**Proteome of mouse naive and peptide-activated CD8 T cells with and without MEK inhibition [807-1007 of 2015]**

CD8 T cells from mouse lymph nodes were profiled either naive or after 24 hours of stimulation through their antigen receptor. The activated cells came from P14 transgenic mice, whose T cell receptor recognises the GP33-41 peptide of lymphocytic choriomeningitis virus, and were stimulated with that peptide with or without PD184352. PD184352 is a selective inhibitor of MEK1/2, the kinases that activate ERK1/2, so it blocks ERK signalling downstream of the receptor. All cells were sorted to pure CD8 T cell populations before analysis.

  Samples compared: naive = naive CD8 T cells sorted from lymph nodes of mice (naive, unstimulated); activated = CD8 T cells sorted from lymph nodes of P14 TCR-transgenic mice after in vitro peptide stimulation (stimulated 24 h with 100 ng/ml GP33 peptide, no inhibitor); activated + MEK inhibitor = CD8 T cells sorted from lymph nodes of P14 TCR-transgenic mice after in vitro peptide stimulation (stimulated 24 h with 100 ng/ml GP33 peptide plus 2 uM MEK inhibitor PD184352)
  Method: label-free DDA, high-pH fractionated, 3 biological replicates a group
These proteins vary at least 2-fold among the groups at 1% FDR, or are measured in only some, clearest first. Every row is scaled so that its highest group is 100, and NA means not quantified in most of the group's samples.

  Eif5a (Eukaryotic translation initiation factor 5A-1) [P63242]; naive = 32, activated = 100, activated + MEK inhibitor = 87
  H1-3 (Histone H1.3) [P43277]; naive = 100, activated = 29, activated + MEK inhibitor = 18
  Dhx37 (DEAH (Asp-Glu-Ala-His) box polypeptide 37) [Q6NZL1]; naive = 35, activated = 100, activated + MEK inhibitor = 87
  Osbpl8 (Oxysterol-binding protein-related protein 8) [B9EJ86]; naive = 32, activated = 100, activated + MEK inhibitor = 75
  Jak1 (Tyrosine-protein kinase JAK1) [P52332]; naive = 100, activated = 32, activated + MEK inhibitor = 48
  Fhip2a (FHF complex subunit HOOK interacting protein 2A) [Q8CDM8]; naive = 22, activated = 89, activated + MEK inhibitor = 100
  Mat2a (S-adenosylmethionine synthase isoform type-2) [Q3THS6]; naive = 33, activated = 100, activated + MEK inhibitor = 94
  Dcp1a (mRNA-decapping enzyme 1A) [Q91YD3]; naive = 34, activated = 90, activated + MEK inhibitor = 100
  Arhgap25 (Rho GTPase-activating protein 25) [Q8BYW1]; naive = 100, activated = 35, activated + MEK inhibitor = 37
  Btaf1 (B-TFIID TATA-box binding protein associated factor 1) [E9QAE3]; naive = 37, activated = 100, activated + MEK inhibitor = 93
  Samhd1 (Deoxynucleoside triphosphate triphosphohydrolase SAMHD1) [Q60710]; naive = 100, activated = 36, activated + MEK inhibitor = 69
  Fgd3 (FYVE, RhoGEF and PH domain-containing protein 3) [O88842]; naive = 100, activated = 34, activated + MEK inhibitor = 37
  Mrps7 (Small ribosomal subunit protein uS7m) [Q80X85]; naive = 35, activated = 86, activated + MEK inhibitor = 100
  Ctps2 (CTP synthase 2) [P70303]; naive = 100, activated = 36, activated + MEK inhibitor = 54
  Ak2 (Adenylate kinase 2, mitochondrial) [Q9WTP6]; naive = 21, activated = 100, activated + MEK inhibitor = 82
  Hexa (Beta-hexosaminidase subunit alpha) [P29416]; naive = 100, activated = 30, activated + MEK inhibitor = 30
  Cfap20 (Cilia- and flagella-associated protein 20) [Q8BTU1]; naive = 100, activated = 35, activated + MEK inhibitor = 27
  Rps18 (Small ribosomal subunit protein uS13) [P62270]; naive = 100, activated = 31, activated + MEK inhibitor = 19
  Ddx1 (ATP-dependent RNA helicase DDX1) [Q91VR5]; naive = 36, activated = 100, activated + MEK inhibitor = 100
  Thoc1 (THO complex subunit 1) [Q8R3N6]; naive = 32, activated = 94, activated + MEK inhibitor = 100
  Cotl1 (Coactosin-like protein) [Q9CQI6]; naive = 100, activated = 26, activated + MEK inhibitor = 32
  Ccdc88b (Coiled-coil domain-containing protein 88B) [Q4QRL3]; naive = 100, activated = 42, activated + MEK inhibitor = 34
  Cdyl2 (Chromodomain Y-like protein 2) [Q9D5D8]; naive = 31, activated = 100, activated + MEK inhibitor = 85
  Cdk7 (Cyclin-dependent kinase 7) [Q03147]; naive = 28, activated = 100, activated + MEK inhibitor = 86
  Snf8 (Vacuolar-sorting protein SNF8) [Q9CZ28]; naive = 28, activated = 75, activated + MEK inhibitor = 100
  Urb1 (Nucleolar pre-ribosomal-associated protein 1) [Q571H0]; naive = 39, activated = 100, activated + MEK inhibitor = 88
  Xdh (Xanthine dehydrogenase/oxidase) [Q00519]; naive = 25, activated = 25, activated + MEK inhibitor = 100
  Ddx27 (Probable ATP-dependent RNA helicase DDX27) [Q921N6]; naive = 38, activated = 100, activated + MEK inhibitor = 91
  Dnmt1 (DNA (cytosine-5)-methyltransferase 1) [P13864]; naive = 39, activated = 100, activated + MEK inhibitor = 98
  Dync1li2 (Cytoplasmic dynein 1 light intermediate chain 2) [Q6PDL0]; naive = 27, activated = 80, activated + MEK inhibitor = 100
  Ppfia1 (Ppfia1 protein) [B2RXW8]; naive = 18, activated = 100, activated + MEK inhibitor = 84
  Rapgef6 (Rap guanine nucleotide exchange factor (GEF) 6) [Q5NCJ0]; naive = 100, activated = 47, activated + MEK inhibitor = 36
  Abitram (Protein Abitram) [Q80ZQ9]; naive = 29, activated = 96, activated + MEK inhibitor = 100
  Trp53i11 (Tumor protein p53-inducible protein 11) [Q4QQM4]; naive = 100, activated = 36, activated + MEK inhibitor = 21
  Mrpl41 (Large ribosomal subunit protein mL41) [Q9CQN7]; naive = 21, activated = 72, activated + MEK inhibitor = 100
  Fam98b (Protein FAM98B) [Q80VD1]; naive = 33, activated = 100, activated + MEK inhibitor = 96
  Pitrm1 (Presequence protease, mitochondrial) [Q8K411]; naive = 37, activated = 91, activated + MEK inhibitor = 100
  Cnot8 (CCR4-NOT transcription complex subunit 8) [Q9D8X5]; naive = 31, activated = 91, activated + MEK inhibitor = 100
  Cct5 (T-complex protein 1 subunit epsilon) [P80316]; naive = 35, activated = 100, activated + MEK inhibitor = 87
  Agps (Alkyldihydroxyacetonephosphate synthase, peroxisomal) [Q8C0I1]; naive = 35, activated = 93, activated + MEK inhibitor = 100
  Lzic (Protein LZIC) [Q8K3C3]; naive = 20, activated = 76, activated + MEK inhibitor = 100
  Eif2b1 (Translation initiation factor eIF2B subunit alpha) [Q99LC8]; naive = 32, activated = 100, activated + MEK inhibitor = 81
  Tmem43 (Transmembrane protein 43) [Q9DBS1]; naive = 100, activated = 31, activated + MEK inhibitor = 36
  Taf6 (Transcription initiation factor TFIID subunit 6) [Q62311]; naive = 33, activated = 93, activated + MEK inhibitor = 100
  Ppat (Amidophosphoribosyltransferase) [Q8CIH9]; naive = 33, activated = 100, activated + MEK inhibitor = 78
  Cct7 (T-complex protein 1 subunit eta) [P80313]; naive = 38, activated = 100, activated + MEK inhibitor = 89
  Sntb1 (Beta-1-syntrophin) [Q99L88]; naive = 100, activated = 31, activated + MEK inhibitor = 43
  Ddx5 (Probable ATP-dependent RNA helicase DDX5) [Q61656]; naive = 42, activated = 100, activated + MEK inhibitor = 99
  Smc6 (Structural maintenance of chromosomes protein 6) [Q924W5]; naive = 100, activated = 33, activated + MEK inhibitor = 49
  Pnkp (Bifunctional polynucleotide phosphatase/kinase) [Q9JLV6]; naive = 100, activated = 37, activated + MEK inhibitor = 36
  H4c1 (Histone H4) [P62806]; naive = 100, activated = 28, activated + MEK inhibitor = 28
  Cd5 (T-cell surface glycoprotein CD5) [P13379]; naive = 84, activated = 100, activated + MEK inhibitor = 32
  Sfswap (Splicing factor, suppressor of white-apricot homolog) [Q3USH5]; naive = 100, activated = 34, activated + MEK inhibitor = 29
  Sun1 (SUN domain-containing protein 1) [Q9D666]; naive = 32, activated = 100, activated + MEK inhibitor = 62
  Psme2 (Proteasome activator complex subunit 2) [P97372]; naive = 100, activated = 36, activated + MEK inhibitor = 54
  Galk2 (N-acetylgalactosamine kinase) [Q68FH4]; naive = 100, activated = 35, activated + MEK inhibitor = 36
  Phpt1 (14 kDa phosphohistidine phosphatase) [Q9DAK9]; naive = 32, activated = 84, activated + MEK inhibitor = 100
  Ppp2r5a (Serine/threonine-protein phosphatase 2A 56 kDa regulatory subunit alpha isoform) [Q6PD03]; naive = 100, activated = 34, activated + MEK inhibitor = 40
  Psd4 (PH and SEC7 domain-containing protein 4) [Q8BLR5]; naive = 100, activated = 37, activated + MEK inhibitor = 36
  Tyw1 (S-adenosyl-L-methionine-dependent tRNA 4-demethylwyosine synthase TYW1) [Q8BJM7]; naive = 34, activated = 100, activated + MEK inhibitor = 98
  Ddx21 (Nucleolar RNA helicase 2) [Q9JIK5]; naive = 40, activated = 100, activated + MEK inhibitor = 70
  Rnh1 (Ribonuclease inhibitor) [Q91VI7]; naive = 26, activated = 100, activated + MEK inhibitor = 66
  Ahcy (Adenosylhomocysteinase) [P50247]; naive = 100, activated = 44, activated + MEK inhibitor = 41
  Parn (Poly(A)-specific ribonuclease PARN) [Q8VDG3]; naive = 100, activated = 38, activated + MEK inhibitor = 42
  Birc6 (Dual E2 ubiquitin-conjugating enzyme/E3 ubiquitin-protein ligase BIRC6) [O88738]; naive = 41, activated = 100, activated + MEK inhibitor = 100
  Glud1 (Glutamate dehydrogenase 1, mitochondrial) [P26443]; naive = 100, activated = 38, activated + MEK inhibitor = 39
  Kbtbd11 (Kelch repeat and BTB domain-containing protein 11) [Q8BNW9]; naive = 100, activated = 35, activated + MEK inhibitor = 25
  Nmd3 (60S ribosomal export protein NMD3) [Q99L48]; naive = 32, activated = 100, activated + MEK inhibitor = 76
  Clns1a (Methylosome subunit pICln) [Q61189]; naive = 100, activated = 35, activated + MEK inhibitor = 32
  Armc6 (Armadillo repeat-containing protein 6) [Q8BNU0]; naive = 28, activated = 100, activated + MEK inhibitor = 64
  Rassf2 (Ras association domain-containing protein 2) [Q8BMS9]; naive = 100, activated = 34, activated + MEK inhibitor = 38
  Get4 (Golgi to ER traffic protein 4 homolog) [Q9D1H7]; naive = 27, activated = 96, activated + MEK inhibitor = 100
  Zfp292 (Zinc finger protein 292) [Q9Z2U2]; naive = 29, activated = 87, activated + MEK inhibitor = 100
  H2-T23 (H-2 class I histocompatibility antigen, D-37 alpha chain) [P06339]; naive = 33, activated = 100, activated + MEK inhibitor = 49
  Mrps23 (Small ribosomal subunit protein mS23) [Q8VE22]; naive = 22, activated = 100, activated + MEK inhibitor = 70
  Glul (Glutamine synthetase) [P15105]; naive = 100, activated = 33, activated + MEK inhibitor = 32
  Gps1 (COP9 signalosome complex subunit 1) [Q99LD4]; naive = 33, activated = 100, activated + MEK inhibitor = 85
  Srpk2 (SRSF protein kinase 2) [O54781]; naive = 100, activated = 33, activated + MEK inhibitor = 70
  Txlng (Gamma-taxilin) [Q8BHN1]; naive = 29, activated = 100, activated + MEK inhibitor = 97
  Cd6 (T-cell differentiation antigen CD6) [Q61003]; naive = 41, activated = 100, activated + MEK inhibitor = 29
  Parp3 (Protein mono-ADP-ribosyltransferase PARP3) [Q3ULW8]; naive = 100, activated = 37, activated + MEK inhibitor = 43
  Dhx34 (Probable ATP-dependent RNA helicase DHX34) [Q9DBV3]; naive = 100, activated = 45, activated + MEK inhibitor = 35
  Akap13 (A-kinase anchor protein 13) [E9Q394]; naive = 100, activated = 36, activated + MEK inhibitor = 54
  Mrpl13 (Large ribosomal subunit protein uL13m) [Q9D1P0]; naive = 33, activated = 91, activated + MEK inhibitor = 100
  Stx12 (Syntaxin-12) [Q9ER00]; naive = 36, activated = 100, activated + MEK inhibitor = 98
  Jakmip1 (Janus kinase and microtubule-interacting protein 1) [Q8BVL9]; naive = 100, activated = 26, activated + MEK inhibitor = 64
  Rps4x (Small ribosomal subunit protein eS4) [P62702]; naive = 38, activated = 100, activated + MEK inhibitor = 88
  Pgls (6-phosphogluconolactonase) [Q9CQ60]; naive = 29, activated = 74, activated + MEK inhibitor = 100
  Becn1 (Beclin-1) [O88597]; naive = 100, activated = 35, activated + MEK inhibitor = 38
  Pptc7 (Protein phosphatase PTC7 homolog) [Q6NVE9]; naive = 100, activated = 33, activated + MEK inhibitor = 35
  Q9D937 (Uncharacterized protein C11orf98 homolog); naive = 100, activated = 35, activated + MEK inhibitor = 44
  Prkar1a (cAMP-dependent protein kinase type I-alpha regulatory subunit) [Q9DBC7]; naive = 100, activated = 34, activated + MEK inhibitor = 43
  Gmps (GMP synthase [glutamine-hydrolyzing]) [Q3THK7]; naive = 37, activated = 100, activated + MEK inhibitor = 83
  Sco2 (Protein SCO2 homolog, mitochondrial) [Q8VCL2]; naive = 36, activated = 100, activated + MEK inhibitor = 84
  Pdap1 (28 kDa heat- and acid-stable phosphoprotein) [Q3UHX2]; naive = 34, activated = 100, activated + MEK inhibitor = 99
  Cyb5r1 (NADH-cytochrome b5 reductase 1) [Q9DB73]; naive = 100, activated = 28, activated + MEK inhibitor = 40
  Hnrnpul2 (Heterogeneous nuclear ribonucleoprotein U-like protein 2) [Q00PI9]; naive = 100, activated = 41, activated + MEK inhibitor = 41
  Hnrnpm (Heterogeneous nuclear ribonucleoprotein M) [Q9D0E1]; naive = 35, activated = 87, activated + MEK inhibitor = 100
  Polr3a (DNA-directed RNA polymerase) [B2RXC6]; naive = 30, activated = 100, activated + MEK inhibitor = 85
  Vapb (Vesicle-associated membrane protein-associated protein B) [Q9QY76]; naive = 22, activated = 85, activated + MEK inhibitor = 100
  Lsm2 (U6 snRNA-associated Sm-like protein LSm2) [O35900]; naive = 36, activated = 100, activated + MEK inhibitor = 94
  Pgm3 (Phosphoacetylglucosamine mutase) [Q9CYR6]; naive = 100, activated = 41, activated + MEK inhibitor = 35
  Mppe1 (Metallophosphoesterase 1) [Q80XL7]; naive = 100, activated = 22, activated + MEK inhibitor = NA
  Isca2 (Iron-sulfur cluster assembly 2 homolog, mitochondrial) [Q9DCB8]; naive = 34, activated = 100, activated + MEK inhibitor = 81
  Abhd16a (Phosphatidylserine lipase ABHD16A) [Q9Z1Q2]; naive = 100, activated = 36, activated + MEK inhibitor = 55
  Eno1 (Alpha-enolase) [P17182]; naive = 40, activated = 98, activated + MEK inhibitor = 100
  Ccz1 (Vacuolar fusion protein CCZ1 homolog) [Q8C1Y8]; naive = 32, activated = 71, activated + MEK inhibitor = 100
  Pdlim5 (PDZ and LIM domain protein 5) [Q8CI51]; naive = 100, activated = 41, activated + MEK inhibitor = 37
  Rpl19 (Large ribosomal subunit protein eL19) [P84099]; naive = 35, activated = 100, activated + MEK inhibitor = 94
  Lbr (Delta(14)-sterol reductase LBR) [Q3U9G9]; naive = 100, activated = 33, activated + MEK inhibitor = 34
  Nup98 (Nuclear pore complex protein Nup98-Nup96) [Q6PFD9]; naive = 41, activated = 100, activated + MEK inhibitor = 82
  Rps19bp1 (Active regulator of SIRT1) [Q8C6B9]; naive = 100, activated = 47, activated + MEK inhibitor = 32
  Utp20 (Small subunit processome component 20 homolog) [Q5XG71]; naive = 38, activated = 100, activated + MEK inhibitor = 83
  Rab28 (Ras-related protein Rab-28) [Q99KL7]; naive = 100, activated = 29, activated + MEK inhibitor = 34
  Mob1a/Mob1b (MOB kinase activator 1A) [Q921Y0]; naive = 38, activated = 96, activated + MEK inhibitor = 100
  Psmd11 (26S proteasome non-ATPase regulatory subunit 11) [Q8BG32]; naive = 39, activated = 90, activated + MEK inhibitor = 100
  Tent4b (Terminal nucleotidyltransferase 4B) [Q68ED3]; naive = 32, activated = 92, activated + MEK inhibitor = 100
  Dync1i2 (Cytoplasmic dynein 1 intermediate chain 2) [O88487]; naive = 100, activated = 39, activated + MEK inhibitor = 45
  Arl1 (ADP-ribosylation factor-like protein 1) [P61211]; naive = 100, activated = 36, activated + MEK inhibitor = 43
  H2-Q7 (H-2 class I histocompatibility antigen, Q7 alpha chain) [P14429]; naive = 100, activated = 32, activated + MEK inhibitor = 37
  Spout1 (28S rRNA (uridine-N(3))-methyltransferase) [Q3UHX9]; naive = 100, activated = 50, activated + MEK inhibitor = 28
  Gpat4 (Glycerol-3-phosphate acyltransferase 4) [Q8K2C8]; naive = 28, activated = 100, activated + MEK inhibitor = 61
  Rap1gds1 (Rap1 GTPase-GDP dissociation stimulator 1) [E9Q912]; naive = 38, activated = 100, activated + MEK inhibitor = 91
  Mtfr1l (Mitochondrial fission regulator 1-like) [Q9CWE0]; naive = 100, activated = 46, activated + MEK inhibitor = 33
  Mier1 (Mesoderm induction early response protein 1) [Q5UAK0]; naive = 100, activated = 32, activated + MEK inhibitor = 45
  Rps16 (Small ribosomal subunit protein uS9) [P14131]; naive = 34, activated = 100, activated + MEK inhibitor = 100
  Hcls1 (Hematopoietic lineage cell-specific protein) [P49710]; naive = 100, activated = 42, activated + MEK inhibitor = 48
  Tapbp (Tapasin) [Q9R233]; naive = 100, activated = 37, activated + MEK inhibitor = 51
  Slc4a7 (Sodium bicarbonate cotransporter 3) [Q8BTY2]; naive = NA, activated = 100, activated + MEK inhibitor = 35
  Nop16 (Nucleolar protein 16) [Q9CPT5]; naive = 36, activated = 100, activated + MEK inhibitor = 95
  Ino80b (INO80 complex subunit B) [Q99PT3]; naive = 100, activated = 32, activated + MEK inhibitor = 39
  Il2rb (Interleukin-2 receptor subunit beta) [P16297]; naive = 33, activated = 94, activated + MEK inhibitor = 100
  Apeh (Acylamino-acid-releasing enzyme) [Q8R146]; naive = 100, activated = 42, activated + MEK inhibitor = 51
  Rplp0 (Large ribosomal subunit protein uL10) [P14869]; naive = 34, activated = 100, activated + MEK inhibitor = 88
  Ctnnbl1 (Beta-catenin-like protein 1) [Q9CWL8]; naive = 100, activated = 36, activated + MEK inhibitor = 35
  Atxn2 (Ataxin-2) [O70305]; naive = 26, activated = 100, activated + MEK inhibitor = 55
  Hdac6 (Protein deacetylase HDAC6) [Q9Z2V5]; naive = 29, activated = 100, activated + MEK inhibitor = 95
  H1-0 (Histone H1.0) [P10922]; naive = 100, activated = 27, activated + MEK inhibitor = 31
  Cog2 (Conserved oligomeric Golgi complex subunit 2) [Q921L5]; naive = 38, activated = 88, activated + MEK inhibitor = 100
  Znf592 (Zinc finger protein 592) [Q8BHZ4]; naive = 100, activated = 35, activated + MEK inhibitor = 45
  Hspa8 (Heat shock cognate 71 kDa protein) [P63017]; naive = 42, activated = 100, activated + MEK inhibitor = 98
  Mydgf (Myeloid-derived growth factor) [Q9CPT4]; naive = 36, activated = 73, activated + MEK inhibitor = 100
  Nsd3 (Histone-lysine N-methyltransferase NSD3) [Q6P2L6]; naive = 100, activated = 37, activated + MEK inhibitor = 43
  Ppp1r18 (Phostensin) [Q8BQ30]; naive = 100, activated = 48, activated + MEK inhibitor = 38
  Git1 (ARF GTPase-activating protein GIT1) [Q68FF6]; naive = 38, activated = 100, activated + MEK inhibitor = 96
  Nsun2 (RNA cytosine C(5)-methyltransferase NSUN2) [Q1HFZ0]; naive = 41, activated = 100, activated + MEK inhibitor = 80
  Ankrd13a (Ankyrin repeat domain-containing protein 13A) [Q80UP5]; naive = 100, activated = 33, activated + MEK inhibitor = 38
  Ndufv2 (NADH dehydrogenase [ubiquinone] flavoprotein 2, mitochondrial) [Q9D6J6]; naive = 100, activated = 33, activated + MEK inhibitor = 29
  Cers2 (Ceramide synthase 2) [Q924Z4]; naive = 100, activated = 60, activated + MEK inhibitor = 31
  Rfc1 (Replication factor C subunit 1) [P35601]; naive = 37, activated = 86, activated + MEK inhibitor = 100
  Tbrg4 (FAST kinase domain-containing protein 4) [Q91YM4]; naive = 36, activated = 100, activated + MEK inhibitor = 74
  Efhd2 (EF-hand domain-containing protein D2) [Q9D8Y0]; naive = 35, activated = 86, activated + MEK inhibitor = 100
  Ube3c (Ubiquitin-protein ligase E3C) [Q80U95]; naive = 30, activated = 100, activated + MEK inhibitor = 68
  Gatad2b (Transcriptional repressor p66-beta) [Q8VHR5]; naive = 30, activated = 97, activated + MEK inhibitor = 100
  Emc8 (ER membrane protein complex subunit 8) [O70378]; naive = 20, activated = 100, activated + MEK inhibitor = 46
  Mia3 (Transport and Golgi organization protein 1 homolog) [Q8BI84]; naive = 36, activated = 77, activated + MEK inhibitor = 100
  Ermp1 (Endoplasmic reticulum metallopeptidase 1) [Q3UVK0]; naive = 100, activated = 42, activated + MEK inhibitor = 40
  Cenpc (Centromere protein C) [P49452]; naive = 29, activated = 88, activated + MEK inhibitor = 100
  Cct8 (T-complex protein 1 subunit theta) [P42932]; naive = 41, activated = 100, activated + MEK inhibitor = 89
  Pck2 (Phosphoenolpyruvate carboxykinase [GTP], mitochondrial) [Q8BH04]; naive = 21, activated = 100, activated + MEK inhibitor = 37
  Apip (Methylthioribulose-1-phosphate dehydratase) [Q9WVQ5]; naive = 29, activated = 75, activated + MEK inhibitor = 100
  Surf6 (Surfeit locus protein 6) [P70279]; naive = 100, activated = 43, activated + MEK inhibitor = 40
  Siae (Sialate O-acetylesterase) [P70665]; naive = 100, activated = 23, activated + MEK inhibitor = 32
  Cyb5r3 (NADH-cytochrome b5 reductase 3) [Q9DCN2]; naive = 100, activated = 36, activated + MEK inhibitor = 44
  P3h1 (Prolyl 3-hydroxylase 1) [Q3V1T4]; naive = NA, activated = 100, activated + MEK inhibitor = 23
  Prdx6 (Peroxiredoxin-6) [O08709]; naive = 30, activated = 73, activated + MEK inhibitor = 100
  Alad (Delta-aminolevulinic acid dehydratase) [P10518]; naive = 34, activated = 100, activated + MEK inhibitor = 84
  Xrcc6 (X-ray repair cross-complementing protein 6) [P23475]; naive = 100, activated = 42, activated + MEK inhibitor = 45
  Abhd11 (sn-1-specific diacylglycerol lipase ABHD11) [Q8K4F5]; naive = 100, activated = 31, activated + MEK inhibitor = 32
  Actn1 (Alpha-actinin-1) [Q7TPR4]; naive = 100, activated = 43, activated + MEK inhibitor = 49
  Pgm1 (Phosphoglucomutase-1) [Q9D0F9]; naive = 37, activated = 100, activated + MEK inhibitor = 97
  Hmgb2 (High mobility group protein B2) [P30681]; naive = 100, activated = 36, activated + MEK inhibitor = 41
  Ptprc (Receptor-type tyrosine-protein phosphatase C) [P06800]; naive = 100, activated = 40, activated + MEK inhibitor = 52
  Coro1a (Coronin-1A) [O89053]; naive = 100, activated = 38, activated + MEK inhibitor = 49
  Fcho1 (F-BAR domain only protein 1) [Q8K285]; naive = 35, activated = 98, activated + MEK inhibitor = 100
  Eml4 (Echinoderm microtubule-associated protein-like 4) [Q3UMY5]; naive = 100, activated = 42, activated + MEK inhibitor = 38
  Hdac7 (Histone deacetylase 7) [Q8C2B3]; naive = 39, activated = 100, activated + MEK inhibitor = 75
  Fam76b (Protein FAM76B) [Q80XP8]; naive = 100, activated = 38, activated + MEK inhibitor = 41
  Psmc1 (26S proteasome regulatory subunit 4) [P62192]; naive = 37, activated = 100, activated + MEK inhibitor = 89
  Psmb4 (Proteasome subunit beta type-4) [P99026]; naive = 39, activated = 86, activated + MEK inhibitor = 100
  Tmod3 (Tropomodulin-3) [Q9JHJ0]; naive = 25, activated = 87, activated + MEK inhibitor = 100
  Ing1 (Inhibitor of growth protein 1) [Q9QXV3]; naive = 100, activated = 23, activated + MEK inhibitor = 32
  Ppp2r1b (Serine/threonine-protein phosphatase 2A 65 kDa regulatory subunit A beta isoform) [Q7TNP2]; naive = 33, activated = 90, activated + MEK inhibitor = 100
  Fastkd2 (FAST kinase domain-containing protein 2, mitochondrial) [Q922E6]; naive = 35, activated = 100, activated + MEK inhibitor = 100
  Rcc2 (Protein RCC2) [Q8BK67]; naive = 100, activated = 51, activated + MEK inhibitor = 36
  Luc7l2 (Putative RNA-binding protein Luc7-like 2) [Q7TNC4]; naive = 100, activated = 39, activated + MEK inhibitor = 37
  Ugp2 (UTP--glucose-1-phosphate uridylyltransferase) [Q91ZJ5]; naive = 100, activated = 39, activated + MEK inhibitor = 53
  Rbm6 (RNA binding motif protein 6) [S4R1W5]; naive = 100, activated = 41, activated + MEK inhibitor = 43
  Adpgk (ADP-dependent glucokinase) [Q8VDL4]; naive = 100, activated = 39, activated + MEK inhibitor = 26
  Gpatch11 (G patch domain-containing protein 11) [Q3UFS4]; naive = 100, activated = 28, activated + MEK inhibitor = 43
  Med23 (Mediator of RNA polymerase II transcription subunit 23) [Q80YQ2]; naive = 38, activated = 99, activated + MEK inhibitor = 100
  Ice1 (Little elongation complex subunit 1) [E9Q286]; naive = 30, activated = 91, activated + MEK inhibitor = 100
  Crkl (Crk-like protein) [P47941]; naive = 36, activated = 93, activated + MEK inhibitor = 100
  Mtor (Serine/threonine-protein kinase mTOR) [Q9JLN9]; naive = 22, activated = 100, activated + MEK inhibitor = 48
  Map3k5 (Mitogen-activated protein kinase kinase kinase 5) [O35099]; naive = 34, activated = 45, activated + MEK inhibitor = 100
  Hspa9 (Stress-70 protein, mitochondrial) [P38647]; naive = 39, activated = 94, activated + MEK inhibitor = 100
  Mrps27 (Small ribosomal subunit protein mS27) [Q8BK72]; naive = 40, activated = 100, activated + MEK inhibitor = 93
  Gga1 (ADP-ribosylation factor-binding protein GGA1) [Q8R0H9]; naive = 34, activated = 85, activated + MEK inhibitor = 100
  Cmss1 (Protein CMSS1) [Q9CZT6]; naive = 36, activated = 100, activated + MEK inhibitor = 82
  Nudcd2 (NudC domain-containing protein 2) [Q9CQ48]; naive = 26, activated = 100, activated + MEK inhibitor = 74
  Cdk9 (Cyclin-dependent kinase 9) [Q99J95]; naive = 27, activated = 100, activated + MEK inhibitor = 52